== Small intestinal bile acids in female C57BL/6 mice given amoxicillin, with or without dietary cholic acid ==

Female C57BL/6 mice received amoxicillin in their drinking water for 24 hours, cholic acid mixed into powdered chow for 48 hours, both, or neither. Small intestinal contents were then analysed by targeted LC-MS/MS for bile acids. The liver makes primary bile acids such as cholic acid and the muricholic acids, which mice mostly conjugate to taurine. Gut bacteria remove this conjugate and convert primary bile acids into secondary ones such as deoxycholic and lithocholic acid, so an antibiotic that depletes the microbiota is expected to shift the pool toward conjugated primary forms.

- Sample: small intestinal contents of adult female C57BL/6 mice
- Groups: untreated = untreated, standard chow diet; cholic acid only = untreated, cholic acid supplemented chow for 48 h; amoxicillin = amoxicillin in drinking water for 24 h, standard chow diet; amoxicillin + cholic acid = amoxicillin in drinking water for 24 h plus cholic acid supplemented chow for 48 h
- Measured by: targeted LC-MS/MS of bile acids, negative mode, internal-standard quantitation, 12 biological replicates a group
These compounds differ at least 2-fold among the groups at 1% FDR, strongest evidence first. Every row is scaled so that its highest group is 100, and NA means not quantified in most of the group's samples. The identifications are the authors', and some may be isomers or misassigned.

Compound	untreated	cholic acid only	amoxicillin	amoxicillin + cholic acid
Glycodeoxycholic acid	9	100	<1	2
Taurodeoxycholic acid	18	100	1	5
Cholic acid	34	100	1	4
beta-Muricholic acid	100	53	3	1
Chenodeoxycholic acid	100	24	6	1
Taurolithocholic acid	100	61	10	15
Taurochenodeoxycholic acid	51	20	100	42
Taurocholic acid	22	42	42	100
Tauro-alpha-muricholic acid	82	36	100	49
Tauro-beta-muricholic acid	74	32	100	66
Tauroursodeoxycholic acid	93	39	100	65

Unconjugated bile acids (cholic, chenodeoxycholic and beta-muricholic acid) and the deoxycholate conjugates fall to a few percent of their peak in both amoxicillin groups. This fits loss of bacterial deconjugation and 7α-dehydroxylation. Taurine-conjugated primary bile acids are instead highest after amoxicillin, with taurocholic acid peaking when amoxicillin is combined with dietary cholic acid, while free cholic acid stays low in that group.